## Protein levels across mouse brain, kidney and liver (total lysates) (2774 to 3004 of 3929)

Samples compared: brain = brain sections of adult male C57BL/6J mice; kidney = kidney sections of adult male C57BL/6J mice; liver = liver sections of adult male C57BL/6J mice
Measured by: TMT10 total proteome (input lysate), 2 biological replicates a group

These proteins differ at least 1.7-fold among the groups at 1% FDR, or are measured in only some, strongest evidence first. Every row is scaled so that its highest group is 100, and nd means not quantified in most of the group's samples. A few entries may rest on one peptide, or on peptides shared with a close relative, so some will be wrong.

Gpd1l: brain = 100, kidney = 47, liver = 42; Map3k10: brain = 33, kidney = 100, liver = 28; Tmem35a: brain = 100, kidney = 24, liver = 34; Hnrnpf: brain = 41, kidney = 80, liver = 100; Alb: brain = 37, kidney = 100, liver = 91; Cxadr: brain = 39, kidney = 45, liver = 100; Fis1: brain = 76, kidney = 100, liver = 31; Adap2: brain = 32, kidney = 86, liver = 100; Acot13: brain = 46, kidney = 100, liver = 41; Fbxo6: brain = 40, kidney = 46, liver = 100; Tars3: brain = 100, kidney = 36, liver = 57; Prdx5: brain = 30, kidney = 100, liver = 39.
Skic8: brain = 34, kidney = 48, liver = 100; Mgat1: brain = 34, kidney = 88, liver = 100; Csf1r: brain = 76, kidney = 39, liver = 100; Clint1: brain = 38, kidney = 100, liver = 79; Hint2: brain = 41, kidney = 100, liver = 89; Ilf3: brain = 100, kidney = 56, liver = 43; Tax1bp3: brain = 30, kidney = 100, liver = 60; Sema4g: brain = 38, kidney = 33, liver = 100; Arrb1: brain = 100, kidney = 54, liver = 41; Xiap: brain = 61, kidney = 33, liver = 100; Fkbp1a: brain = 100, kidney = 62, liver = 36; Rab4b: brain = 100, kidney = 48, liver = 38.
Arfgap2: brain = 48, kidney = 43, liver = 100; Abcc4: brain = 34, kidney = 100, liver = 35; Abca8b: brain = 47, kidney = 36, liver = 100; Tmem19: brain = 35, kidney = 71, liver = 100; Gprasp2: brain = 100, kidney = 30, liver = 56; Pcbd2: brain = 31, kidney = 100, liver = 62; C5: brain = 37, kidney = 73, liver = 100; Nostrin: brain = 29, kidney = 42, liver = 100; Hmgb3: brain = 37, kidney = 100, liver = 63; Prune1: brain = 100, kidney = 45, liver = 39; Prkag2: brain = 100, kidney = 40, liver = 44; Tbc1d24: brain = 100, kidney = 51, liver = 42.
Fbl: brain = 42, kidney = 62, liver = 100; Dtd1: brain = 100, kidney = 36, liver = 57; Xrcc1: brain = 32, kidney = 100, liver = 53; Nfic: brain = 30, kidney = 61, liver = 100; Vamp5: brain = 36, kidney = 100, liver = 52; Ryr2: brain = 100, kidney = 26, liver = 27; Snx9: brain = 40, kidney = 100, liver = 81; Pld2: brain = 100, kidney = 41, liver = 41; Hsd17b8: brain = 31, kidney = 79, liver = 100; Prxl2b: brain = 100, kidney = 36, liver = 53; Vps26b: brain = 100, kidney = 57, liver = 43; Il1rap: brain = 100, kidney = 41, liver = 40.
Acadvl: brain = 38, kidney = 93, liver = 100; Prkcd: brain = 100, kidney = 90, liver = 43; Copa: brain = 43, kidney = 76, liver = 100; H2-D1: brain = 35, kidney = 70, liver = 100; Ablim1: brain = 100, kidney = 89, liver = 42; Apoa2: brain = 36, kidney = 52, liver = 100; Fndc3a: brain = 34, kidney = 42, liver = 100; Ap3s1: brain = 100, kidney = 55, liver = 39; Thtpa: brain = 28, kidney = 100, liver = 32; Tbce: brain = 100, kidney = 39, liver = 47; Gfm2: brain = 35, kidney = 100, liver = 68; Gba2: brain = 100, kidney = 39, liver = 60.
S100b: brain = 100, kidney = 40, liver = 28; Fhod1: brain = 38, kidney = 100, liver = 81; Pex6: brain = 41, kidney = 88, liver = 100; Acadsb: brain = 41, kidney = 100, liver = 88; Ttr: brain = 38, kidney = 80, liver = 100; Hgsnat: brain = 39, kidney = 100, liver = 96; Trappc2l: brain = 100, kidney = 50, liver = 38; Rims2: brain = 100, kidney = 38, liver = 28; Abhd2: brain = 32, kidney = 100, liver = 64; Acyp1: brain = 100, kidney = 76, liver = 33; Slain2: brain = 37, kidney = 70, liver = 100; Dbnl: brain = 100, kidney = 54, liver = 43.
Ftsj3: brain = 38, kidney = 55, liver = 100; Sep15: brain = 31, kidney = 44, liver = 100; Phospho1: brain = 100, kidney = 31, liver = 38; Iap: brain = 44, kidney = 100, liver = 36; Rpsa: brain = 43, kidney = 54, liver = 100; Gm20390: brain = 39, kidney = 100, liver = 87; Adar: brain = 100, kidney = 39, liver = 65; Ndufb1: brain = 64, kidney = 100, liver = 33; Sec14l1: brain = 100, kidney = 45, liver = 34; Slc41a3: brain = 100, kidney = 34, liver = 38; Sema7a: brain = 100, kidney = 41, liver = 40; Arhgdib: brain = 39, kidney = 100, liver = 63.
Tmcc3: brain = 100, kidney = 67, liver = 33; Fbln1: brain = 34, kidney = 100, liver = 58; Ptpa: brain = 100, kidney = 47, liver = 42; Bri3bp: brain = 100, kidney = 37, liver = 62; Msi2: brain = 78, kidney = 100, liver = 39; Rpl30: brain = 42, kidney = 56, liver = 100; Slc16a13: brain = 40, kidney = 100, liver = 35; Fpgs: brain = 30, kidney = 86, liver = 100; Slc17a1: brain = 32, kidney = 100, liver = 42; Gpc4: brain = 51, kidney = 100, liver = 39; Echs1: brain = 38, kidney = 85, liver = 100; Matr3: brain = 100, kidney = 45, liver = 45.
Stxbp6: brain = 100, kidney = 41, liver = 30; Ptgr2: brain = 43, kidney = 100, liver = 72; Wdr48: brain = 100, kidney = 52, liver = 43; Des: brain = 37, kidney = 100, liver = 72; Slc22a7: brain = 32, kidney = 100, liver = 70; Ptms: brain = 38, kidney = 100, liver = 94; Gaa: brain = 72, kidney = 43, liver = 100; Rsu1: brain = 32, kidney = 100, liver = 60; Vps45: brain = 100, kidney = 46, liver = 45; Hacd3: brain = 69, kidney = 37, liver = 100; Bcap31: brain = 33, kidney = 58, liver = 100; Gabra5: brain = 100, kidney = nd, liver = 27.
Zc3h15: brain = 44, kidney = 63, liver = 100; Ranbp1: brain = 100, kidney = 42, liver = 53; Zfp383: brain = 35, kidney = 100, liver = 86; Nudt18: brain = 100, kidney = 34, liver = 53; Unc5c: brain = 100, kidney = 37, liver = 35; Abcb8: brain = 84, kidney = 100, liver = 42; Ampd2: brain = 100, kidney = 42, liver = 45; Synrg: brain = 100, kidney = 61, liver = 42; Uap1: brain = 41, kidney = 100, liver = 85; Capza2: brain = 100, kidney = 48, liver = 44; Cnpy2: brain = 40, kidney = 58, liver = 100; Gsr: brain = 43, kidney = 100, liver = 60.
Enpp1: brain = 42, kidney = 63, liver = 100; Acly: brain = 50, kidney = 39, liver = 100; Pds5a: brain = 35, kidney = 59, liver = 100; Serpina1b: brain = 27, kidney = 100, liver = 56; Npepl1: brain = 40, kidney = 100, liver = 92; Cluh: brain = 44, kidney = 68, liver = 100; Serpina1d: brain = 39, kidney = 100, liver = 100; Mtmr2: brain = 100, kidney = 67, liver = 43; Fnbp1l: brain = 100, kidney = 76, liver = 37; Ctss: brain = 28, kidney = 37, liver = 100; Lpgat1: brain = 70, kidney = 40, liver = 100; Sorbs3: brain = 34, kidney = 100, liver = 56.
Nop56: brain = 45, kidney = 55, liver = 100; Ripk1: brain = 43, kidney = 92, liver = 100; Ppp6r2: brain = 100, kidney = 43, liver = 44; Appl1: brain = 100, kidney = 49, liver = 44; Stat1: brain = 44, kidney = 58, liver = 100; Appl2: brain = 100, kidney = 68, liver = 43; Arf3: brain = 100, kidney = 51, liver = 40; Vat1: brain = 100, kidney = 56, liver = 43; Hnrnpa1: brain = 100, kidney = 63, liver = 45; Rpl22: brain = 43, kidney = 64, liver = 100; Itfg1: brain = 100, kidney = 40, liver = 39; Aoah: brain = 33, kidney = 34, liver = 100.
Sema4b: brain = 59, kidney = 100, liver = 38; Pex5: brain = 42, kidney = 50, liver = 100; Tbl2: brain = 48, kidney = 44, liver = 100; Gps1: brain = 100, kidney = 42, liver = 58; Bcat2: brain = 32, kidney = 100, liver = 36; Anxa11: brain = 42, kidney = 100, liver = 64; Flt1: brain = 77, kidney = 100, liver = 34; Nlgn2: brain = 100, kidney = 33, liver = 39; Pex11b: brain = 40, kidney = 100, liver = 82; Ppip5k2: brain = 53, kidney = 37, liver = 100; Ogdhl: brain = 100, kidney = 41, liver = 38; Ints8: brain = 40, kidney = 45, liver = 100.
Nbeal2: brain = 36, kidney = 100, liver = 87; Plekhd1: brain = 100, kidney = 28, liver = 27; Rras2: brain = 72, kidney = 100, liver = 42; Cdc42ep4: brain = 100, kidney = 42, liver = 42; Klhl22: brain = 100, kidney = 33, liver = 35; Ampd3: brain = 100, kidney = 67, liver = 38; Rars2: brain = 41, kidney = 100, liver = 54; Prps1l1: brain = 100, kidney = 37, liver = 75; Ppid: brain = 100, kidney = 44, liver = 84; Zdhhc9: brain = 100, kidney = 37, liver = 40; Epn1: brain = 100, kidney = 35, liver = 39; Kng1: brain = 41, kidney = 91, liver = 100.
Prpsap2: brain = 100, kidney = 50, liver = 44; Vangl2: brain = 100, kidney = 35, liver = 32; Dkc1: brain = 43, kidney = 65, liver = 100; Ppp3cb: brain = 100, kidney = 40, liver = 39; Nop58: brain = 40, kidney = 48, liver = 100; Rasgrp2: brain = 100, kidney = 48, liver = 37; Lrrc1: brain = 33, kidney = 100, liver = 35; Cul3: brain = 100, kidney = 46, liver = 47; Erlin2: brain = 61, kidney = 100, liver = 37; Ca2: brain = 94, kidney = 100, liver = 34; Scamp4: brain = 100, kidney = 75, liver = 40; Akt1: brain = 100, kidney = 40, liver = 40.
Usp10: brain = 41, kidney = 72, liver = 100; Cyld: brain = 100, kidney = 44, liver = 49; Map4k3: brain = 100, kidney = 55, liver = 39; Slc22a23: brain = 100, kidney = 55, liver = 43; Lyplal1: brain = 36, kidney = 100, liver = 50; Pnma8b: brain = 100, kidney = 52, liver = 36; Slc25a11: brain = 100, kidney = 82, liver = 45; Mcu: brain = 100, kidney = 40, liver = 49; Stk10: brain = 100, kidney = 64, liver = 36; Ndufs3: brain = 73, kidney = 100, liver = 44; Vcl: brain = 44, kidney = 100, liver = 77; Wdr45: brain = 100, kidney = 40, liver = 48.
Ank1: brain = 100, kidney = 42, liver = 41; Cox7b: brain = 49, kidney = 100, liver = 38; Mapk3: brain = 100, kidney = 49, liver = 41; Pxn: brain = 38, kidney = 100, liver = 58; Hpn: brain = 100, kidney = 35, liver = 52; Ighv1-81: brain = 31, kidney = 82, liver = 100; Slc27a3: brain = 100, kidney = 78, liver = 32; Ppan: brain = 37, kidney = 60, liver = 100; Wbp2: brain = 100, kidney = 44, liver = 42; Ppt2: brain = 36, kidney = 79, liver = 100; Fbll1: brain = 100, kidney = 42, liver = 57; Cdk16: brain = 100, kidney = 39, liver = 56.
Syne2: brain = 42, kidney = 100, liver = 46; Plcg1: brain = 100, kidney = 36, liver = 62; Skt: brain = 100, kidney = 45, liver = 45; Ndufs1: brain = 73, kidney = 100, liver = 42; Erbb4: brain = 100, kidney = 95, liver = 34; Vps51: brain = 100, kidney = 60, liver = 43; Tiam2: brain = 100, kidney = 31, liver = 63; Colec12: brain = 37, kidney = 100, liver = 88; Cand1: brain = 100, kidney = 45, liver = 53; Clcn5: brain = 42, kidney = 100, liver = 45; Ccdc25: brain = 51, kidney = 45, liver = 100; Reps1: brain = 100, kidney = 47, liver = 45.
Timm21: brain = 42, kidney = 100, liver = 91; Cav2: brain = 61, kidney = 100, liver = 37; Rab2a: brain = 100, kidney = 58, liver = 43; Tmem53: brain = 34, kidney = 92, liver = 100; Cox20: brain = 36, kidney = 100, liver = 60; Pex16: brain = 42, kidney = 65, liver = 100; Unc45a: brain = 43, kidney = 83, liver = 100; Hdac11: brain = 100, kidney = 42, liver = 67; Mat2b: brain = 45, kidney = 44, liver = 100; Eif2b2: brain = 40, kidney = 47, liver = 100; Ptpn11: brain = 100, kidney = 44, liver = 48; Snx7: brain = 37, kidney = 100, liver = 98.
Cdca2: brain = 94, kidney = 100, liver = 41; Elac1: brain = 100, kidney = 40, liver = 36; Atp2c1: brain = 100, kidney = 61, liver = 44.